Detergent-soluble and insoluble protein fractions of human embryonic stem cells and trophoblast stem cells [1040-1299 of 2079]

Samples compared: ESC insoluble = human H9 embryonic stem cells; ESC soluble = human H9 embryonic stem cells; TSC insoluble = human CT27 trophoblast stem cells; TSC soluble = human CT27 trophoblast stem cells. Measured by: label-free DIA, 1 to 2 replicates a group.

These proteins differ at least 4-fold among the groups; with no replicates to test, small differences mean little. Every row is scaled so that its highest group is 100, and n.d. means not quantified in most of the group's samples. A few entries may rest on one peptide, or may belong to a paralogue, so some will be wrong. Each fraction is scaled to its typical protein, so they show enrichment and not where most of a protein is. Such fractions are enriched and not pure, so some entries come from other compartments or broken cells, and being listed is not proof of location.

gene	name	ESC insoluble	ESC soluble	TSC insoluble	TSC soluble
CACYBP	Calcyclin-binding protein	53	100	24	74
SLC27A6	Long-chain fatty acid transport protein 6	n.d.	n.d.	20	100
STRAP	Serine-threonine kinase receptor-associated protein	60	100	20	53
APOOL	MICOS complex subunit MIC27	n.d.	4	100	48
RPL37A	Large ribosomal subunit protein eL43	21	100	n.d.	34
MORF4L1	Mortality factor 4-like protein 1	100	46	42	18
MFAP1	Microfibrillar-associated protein 1	80	16	100	22
ENSA	Alpha-endosulfine	58	100	25	42
L1RE1	LINE-1 retrotransposable element ORF1 protein	100	42	61	24
RBM10	RNA-binding protein 10	57	16	100	33
AGL	Glycogen debranching enzyme	23	14	100	20
ACTG1	Actin, cytoplasmic 2	35	4	100	7
RBM7	RNA-binding protein 7	45	10	100	15
BAIAP2L1	BAR/IMD domain-containing adapter protein 2-like 1	31	22	100	42
ADH5	Alcohol dehydrogenase class-3	51	100	8	50
SVIL	Supervillin	18	n.d.	100	14
COA3	Cytochrome c oxidase assembly factor 3 homolog, mitochondrial	16	51	27	100
TWSG1	Twisted gastrulation protein homolog 1	5	15	39	100
FLII	Protein flightless-1 homolog	61	23	100	39
FDPS	Farnesyl pyrophosphate synthase	11	100	6	72
YY1	Transcriptional repressor protein YY1	100	7	51	1
COL4A2	Collagen alpha-2(IV) chain	28	2	100	33
PRRC1	Protein PRRC1	20	58	12	100
EMG1	Ribosomal RNA small subunit methyltransferase NEP1	19	20	30	100
PDLIM2	PDZ and LIM domain protein 2	5	10	100	36
PACSIN2	Protein kinase C and casein kinase substrate in neurons protein 2	13	33	24	100
HELLS	Lymphoid-specific helicase	100	40	22	10
EMC1	ER membrane protein complex subunit 1	20	47	35	100
SUGP2	SURP and G-patch domain-containing protein 2	100	16	91	19
LTA4H	Leukotriene A-4 hydrolase	19	100	9	37
SPPL2A	Signal peptide peptidase-like 2A	5	26	29	100
EIF3L	Eukaryotic translation initiation factor 3 subunit L	21	100	n.d.	90
NSDHL	Sterol-4-alpha-carboxylate 3-dehydrogenase, decarboxylating	34	100	21	82
SPCS3	Signal peptidase complex subunit 3	19	100	37	65
EIF4E	Eukaryotic translation initiation factor 4E	40	100	17	45
CTSZ	Cathepsin Z	8	19	37	100
CWC27	Spliceosome-associated protein CWC27 homolog	77	21	100	15
UBAC2	Ubiquitin-associated domain-containing protein 2	29	23	44	100
BUD31	Protein BUD31 homolog	93	18	100	14
PSMC5	26S proteasome regulatory subunit 8	40	100	17	70
NUP188	Nucleoporin NUP188	68	19	100	14
EPB41L2	Band 4.1-like protein 2	20	56	27	100
GYS1	Glycogen [starch] synthase, muscle	31	8	100	15
UGDH	UDP-glucose 6-dehydrogenase	49	100	9	38
GLOD4	Glyoxalase domain-containing protein 4	34	100	22	75
APEH	Acylamino-acid-releasing enzyme	38	100	20	58
BAZ1A	Bromodomain adjacent to zinc finger domain protein 1A	47	4	100	5
CIAO1	Probable cytosolic iron-sulfur protein assembly protein CIAO1	17	100	n.d.	47
USF2	Upstream stimulatory factor 2	95	n.d.	100	5
BEND3	BEN domain-containing protein 3	100	18	21	n.d.
AASS	Alpha-aminoadipic semialdehyde synthase, mitochondrial	64	100	n.d.	15
AQR	RNA helicase aquarius	72	15	100	11
PLIN3	Perilipin-3	15	67	29	100
POLR2J/POLR2J2/POLR2J3	DNA-directed RNA polymerase II subunit RPB11-a	n.d.	21	100	15
EEA1	Early endosome antigen 1	n.d.	13	3	100
YARS1	Tyrosine--tRNA ligase, cytoplasmic	71	100	22	52
FAM120A	Constitutive coactivator of PPAR-gamma-like protein 1	35	8	100	31
RYBP	RING1 and YY1-binding protein	29	7	100	10
PFN2	Profilin-2	20	100	n.d.	22
DHCR24	Delta(24)-sterol reductase	12	100	n.d.	90
HLTF	Helicase-like transcription factor	100	13	12	n.d.
PCM1	Pericentriolar material 1 protein	100	29	41	15
ALDH1B1	Aldehyde dehydrogenase X, mitochondrial	100	94	19	57
TTLL12	Tubulin--tyrosine ligase-like protein 12	100	94	15	31
YLPM1	YLP motif-containing protein 1	100	24	89	43
MTAP	S-methyl-5'-thioadenosine phosphorylase	13	100	n.d.	38
LNPK	Endoplasmic reticulum junction formation protein lunapark	17	20	34	100
LRWD1	Leucine-rich repeat and WD repeat-containing protein 1	80	8	100	19
USF1	Upstream stimulatory factor 1	100	4	97	n.d.
TAGLN	Transgelin	19	100	22	91
BTF3L4	Transcription factor BTF3 homolog 4	47	100	19	54
CGNL1	Cingulin-like protein 1	100	22	64	17
DCTN2	Dynactin subunit 2	23	59	31	100
HPDL	4-hydroxyphenylpyruvate dioxygenase-like protein	11	23	32	100
SIPA1L1	Signal-induced proliferation-associated 1-like protein 1	38	3	100	14
MAP7	Ensconsin	100	29	52	11
CTBP2	C-terminal-binding protein 2	45	100	14	30
KAT7	Histone acetyltransferase KAT7	100	4	59	4
ZC3H18	Zinc finger CCCH domain-containing protein 18	55	16	100	11
AK4	Adenylate kinase 4, mitochondrial	71	100	12	61
SOD2	Superoxide dismutase [Mn], mitochondrial	9	100	14	55
TMEM40	Transmembrane protein 40	n.d.	n.d.	18	100
WDR75	WD repeat-containing protein 75	80	11	100	13
ABCE1	ATP-binding cassette sub-family E member 1	44	100	19	33
SMARCC2	SWI/SNF complex subunit SMARCC2	36	10	100	16
RAB8B	Ras-related protein Rab-8B	22	38	35	100
CHD7	Chromodomain-helicase-DNA-binding protein 7	100	15	90	10
UGGT1	UDP-glucose:glycoprotein glucosyltransferase 1	19	74	26	100
ADD2	Beta-adducin	98	100	12	24
TJP3	Tight junction protein ZO-3	11	3	100	33
TMED4	Transmembrane emp24 domain-containing protein 4	10	53	18	100
MMGT1	ER membrane protein complex subunit 5	24	27	64	100
PFDN6	Prefoldin subunit 6	33	100	25	73
SRFBP1	Serum response factor-binding protein 1	74	9	100	17
ZNF428	Zinc finger protein 428	100	6	50	3
TACC3	Transforming acidic coiled-coil-containing protein 3	25	100	n.d.	23
HSDL2	Hydroxysteroid dehydrogenase-like protein 2	13	13	28	100
ACAA1	3-ketoacyl-CoA thiolase, peroxisomal	21	29	50	100
PLS1	Plastin-1	17	25	100	93
DECR1	2,4-dienoyl-CoA reductase [(3E)-enoyl-CoA-producing], mitochondrial	55	49	24	100
GATA6	Transcription factor GATA-6	n.d.	n.d.	100	4
ZMPSTE24	CAAX prenyl protease 1 homolog	7	63	16	100
PFDN5	Prefoldin subunit 5	6	89	15	100
ZNF512	Zinc finger protein 512	100	17	35	n.d.
KDM2A	Lysine-specific demethylase 2A	98	7	100	13
ELOVL4	Very long chain fatty acid elongase 4	n.d.	4	n.d.	100
UBE2G2	Ubiquitin-conjugating enzyme E2 G2	17	33	27	100
KDM5B	Lysine-specific demethylase 5B	100	13	33	7
ADAM9	Disintegrin and metalloproteinase domain-containing protein 9	n.d.	4	47	100
MIDEAS	Mitotic deacetylase-associated SANT domain protein	10	n.d.	100	15
NGDN	Neuroguidin	77	9	100	36
RAB31	Ras-related protein Rab-31	n.d.	12	31	100
CYP51A1	Lanosterol 14-alpha demethylase	45	100	13	72
PBRM1	Protein polybromo-1	100	31	99	15
MRPL28	Large ribosomal subunit protein bL28m	15	41	26	100
LRCH1	Leucine-rich repeat and calponin homology domain-containing protein 1	12	3	100	24
LAMA5	Laminin subunit alpha-5	32	8	100	93
PNKD	Probable thioesterase PNKD	6	15	25	100
SLC7A8	Large neutral amino acids transporter small subunit 2	n.d.	34	4	100
ITGA3	Integrin alpha-3	n.d.	3	5	100
MCM8	DNA helicase MCM8	67	n.d.	100	4
RPS23	Small ribosomal subunit protein uS12	37	100	20	37
HMGN5	High mobility group nucleosome-binding domain-containing protein 5	100	29	28	7
CDCA5	Sororin	100	5	40	5
DNAJC5	DnaJ homolog subfamily C member 5	n.d.	<1	n.d.	100
GET3	ATPase GET3	57	87	21	100
ANXA11	Annexin A11	10	52	37	100
FAHD1	Oxaloacetate tautomerase FAHD1, mitochondrial	13	22	54	100
MSH2	DNA mismatch repair protein Msh2	65	100	23	43
ARIH2	E3 ubiquitin-protein ligase ARIH2	100	8	97	3
MRPL54	Large ribosomal subunit protein mL54	12	45	13	100
SLC35A4	SLC35A4 upstream open reading frame protein	15	59	21	100
SPECC1L	Cytospin-A	100	11	98	26
RCL1	RNA 3'-terminal phosphate cyclase-like protein	91	20	100	17
TRIAP1	TP53-regulated inhibitor of apoptosis 1	7	25	29	100
COL1A2	Collagen alpha-2(I) chain	n.d.	3	60	100
HPRT1	Hypoxanthine-guanine phosphoribosyltransferase	19	100	3	26
TACC2	Transforming acidic coiled-coil-containing protein 2	5	6	12	100
SUZ12	Polycomb protein SUZ12	36	12	100	15
TMEM165	Putative divalent cation/proton antiporter TMEM165	12	31	23	100
MCFD2	Multiple coagulation factor deficiency protein 2	n.d.	34	10	100
HAT1	Histone acetyltransferase type B catalytic subunit	21	100	8	33
WDR77	Methylosome protein WDR77	54	100	3	84
NSFL1C	NSFL1 cofactor p47	24	71	35	100
MYG1	MYG1 exonuclease	41	100	8	39
PLOD3	Multifunctional procollagen lysine hydroxylase and glycosyltransferase LH3	20	30	100	66
RP2	Protein XRP2	n.d.	6	25	100
GFPT1	Glutamine--fructose-6-phosphate aminotransferase [isomerizing] 1	74	100	16	60
GRHL2	Grainyhead-like protein 2 homolog	18	5	100	22
MEF2D	Myocyte-specific enhancer factor 2D	42	7	100	17
GNG10	Guanine nucleotide-binding protein G(I)/G(S)/G(O) subunit gamma-10	8	12	22	100
PYGL	Glycogen phosphorylase, liver form	26	24	100	53
UTP15	U3 small nucleolar RNA-associated protein 15 homolog	72	11	100	11
SLC30A1	Proton-coupled zinc antiporter SLC30A1	9	10	15	100
DHRS1	Dehydrogenase/reductase SDR family member 1	n.d.	6	6	100
TXNRD1	Thioredoxin reductase 1, cytoplasmic	18	72	27	100
MYO18A	Unconventional myosin-XVIIIa	37	7	100	19
OGA	Protein O-GlcNAcase	100	52	6	19
TIMM10	Mitochondrial import inner membrane translocase subunit Tim10	10	32	18	100
ACSL4	Long-chain-fatty-acid--CoA ligase 4	27	73	10	100
NUP42	Nucleoporin NUP42	54	6	100	17
POM121	Nuclear envelope pore membrane protein POM 121	95	10	100	23
RBM15	RNA-binding protein 15	56	25	100	25
LRRC1	Leucine-rich repeat-containing protein 1	9	12	54	100
RBM12B	RNA-binding protein 12B	100	11	68	5
DCXR	L-xylulose reductase	12	46	n.d.	100
PHF10	PHD finger protein 10	77	17	100	10
SYNJ2BP	Synaptojanin-2-binding protein	11	42	21	100
MCMBP	Mini-chromosome maintenance complex-binding protein	100	99	n.d.	24
XAB2	Pre-mRNA-splicing factor SYF1	74	16	100	12
LRRFIP2	Leucine-rich repeat flightless-interacting protein 2	41	5	100	9
RDH13	Retinol dehydrogenase 13	27	25	55	100
MRPL40	Large ribosomal subunit protein mL40	10	14	27	100
C19orf25	UPF0449 protein C19orf25	26	47	16	100
CHRAC1	Chromatin accessibility complex protein 1	100	13	99	8
DHX37	Probable ATP-dependent RNA helicase DHX37	100	24	90	34
ANPEP	Aminopeptidase N	n.d.	n.d.	25	100
LRRFIP1	Leucine-rich repeat flightless-interacting protein 1	8	21	53	100
NDUFS4	NADH dehydrogenase [ubiquinone] iron-sulfur protein 4, mitochondrial	33	11	100	23
MPG	DNA-3-methyladenine glycosylase	90	14	100	15
CYRIB	CYFIP-related Rac1 interactor B	5	46	8	100
EXTL2	Exostosin-like 2	17	100	n.d.	54
ZNF280C	Zinc finger protein 280C	100	7	30	7
NXF1	Nuclear RNA export factor 1	99	17	100	24
SCARB1	Scavenger receptor class B member 1	10	31	24	100
WDR3	WD repeat-containing protein 3	76	24	100	35
ALDOC	Fructose-bisphosphate aldolase C	12	100	n.d.	14
PSMC4	26S proteasome regulatory subunit 6B	44	91	16	100
NDUFB3	NADH dehydrogenase [ubiquinone] 1 beta subcomplex subunit 3	20	31	100	77
ATP2B1	Plasma membrane calcium-transporting ATPase 1	13	21	23	100
KTN1	Kinectin	10	37	42	100
IDH3B	Isocitrate dehydrogenase [NAD] subunit beta, mitochondrial	15	38	24	100
MRPL24	Large ribosomal subunit protein uL24m	10	42	17	100
NECTIN1	Nectin-1	n.d.	16	13	100
RPS19BP1	Active regulator of SIRT1	64	5	100	11
KIF1A	Kinesin-like protein KIF1A	100	47	n.d.	3
SGPP1	Sphingosine-1-phosphate phosphatase 1	n.d.	6	26	100
EI24	Etoposide-induced protein 2.4 homolog	20	33	16	100
RDH11	Retinol dehydrogenase 11	31	79	18	100
GNS	N-acetylglucosamine-6-sulfatase	24	42	49	100
EZH2	Histone-lysine N-methyltransferase EZH2	52	9	100	8
NDUFAF2	NADH dehydrogenase [ubiquinone] 1 alpha subcomplex assembly factor 2	14	44	16	100
FABP7	Fatty acid-binding protein, brain	n.d.	14	34	100
USO1	General vesicular transport factor p115	14	100	7	86
MGST1	Microsomal glutathione S-transferase 1	n.d.	100	n.d.	15
COPB1	Coatomer subunit beta	49	94	23	100
ALPP	Alkaline phosphatase, placental type	n.d.	n.d.	100	6
REXO4	RNA exonuclease 4	84	15	100	20
ANO6	Anoctamin-6	n.d.	15	22	100
RAB9A	Ras-related protein Rab-9A	16	26	20	100
MRPL1	Large ribosomal subunit protein uL1m	14	38	42	100
RIDA	2-iminobutanoate/2-iminopropanoate deaminase	20	100	12	31
RAC2	Ras-related C3 botulinum toxin substrate 2	n.d.	3	42	100
EMC2	ER membrane protein complex subunit 2	23	47	38	100
SMS	Spermine synthase	31	100	5	44
EMC4	ER membrane protein complex subunit 4	22	48	32	100
PEPD	Xaa-Pro dipeptidase	4	100	n.d.	9
ISYNA1	Inositol-3-phosphate synthase 1	16	100	n.d.	26
SACM1L	Phosphatidylinositol-3-phosphatase SAC1	24	69	29	100
FAF2	FAS-associated factor 2	19	52	29	100
MYLK	Myosin light chain kinase, smooth muscle	21	n.d.	100	12
PPAT	Amidophosphoribosyltransferase	31	100	n.d.	22
POLD1	DNA polymerase delta catalytic subunit	100	56	43	23
TTC1	Tetratricopeptide repeat protein 1	64	100	15	66
MRFAP1	MORF4 family-associated protein 1	100	51	26	25
PDIA5	Protein disulfide-isomerase A5	28	13	100	80
PPP1R9B	Neurabin-2	12	n.d.	100	29
ARL15	ADP-ribosylation factor-like protein 15	10	5	52	100
DPP3	Dipeptidyl peptidase 3	12	100	n.d.	23
VRK2	Serine/threonine-protein kinase VRK2	25	12	100	45
YTHDF2	YTH domain-containing family protein 2	24	100	n.d.	39
QARS1	Glutamine--tRNA ligase	47	95	21	100
VPS26A	Vacuolar protein sorting-associated protein 26A	22	61	23	100
FSTL1	Follistatin-related protein 1	10	37	24	100
NPC1	NPC intracellular cholesterol transporter 1	5	47	7	100
GLIPR2	Golgi-associated plant pathogenesis-related protein 1	28	3	100	22
EPS15L1	Epidermal growth factor receptor substrate 15-like 1	9	41	69	100
EHMT2	Histone-lysine N-methyltransferase EHMT2	100	13	39	11
AKAP8L	A-kinase anchor protein 8-like	66	15	100	20
CWC22	Pre-mRNA-splicing factor CWC22 homolog	91	19	100	8
MORF4L2	Mortality factor 4-like protein 2	100	45	66	23
BAG6	Large proline-rich protein BAG6	63	100	18	67
UBE2J1	Ubiquitin-conjugating enzyme E2 J1	n.d.	n.d.	18	100
MRPS30	Large ribosomal subunit protein mL65	30	56	17	100
OSBPL3	Oxysterol-binding protein-related protein 3	n.d.	14	49	100
PPIL3	Peptidyl-prolyl cis-trans isomerase-like 3	86	44	100	12
MAP1LC3B2/MAP1LC3B	Microtubule-associated protein 1 light chain 3 beta 2	76	100	n.d.	20
FASTKD2	FAST kinase domain-containing protein 2, mitochondrial	22	45	21	100
NSF	Vesicle-fusing ATPase	44	60	22	100
EPHA2	Ephrin type-A receptor 2	5	18	18	100
NDUFA6	NADH dehydrogenase [ubiquinone] 1 alpha subcomplex subunit 6	23	53	61	100
B2M	Beta-2-microglobulin	17	71	28	100
RAB5B	Ras-related protein Rab-5B	n.d.	18	22	100
ELOB	Elongin-B	26	100	12	74
ACBD3	Golgi resident protein GCP60	10	40	26	100
RBM19	Probable RNA-binding protein 19	76	13	100	22
SGTA	Small glutamine-rich tetratricopeptide repeat-containing protein alpha	47	100	13	79
KIAA1671	Uncharacterized protein KIAA1671	100	10	36	11
SOX2	Transcription factor SOX-2	100	13	n.d.	n.d.
COBL	Protein cordon-bleu	17	4	100	33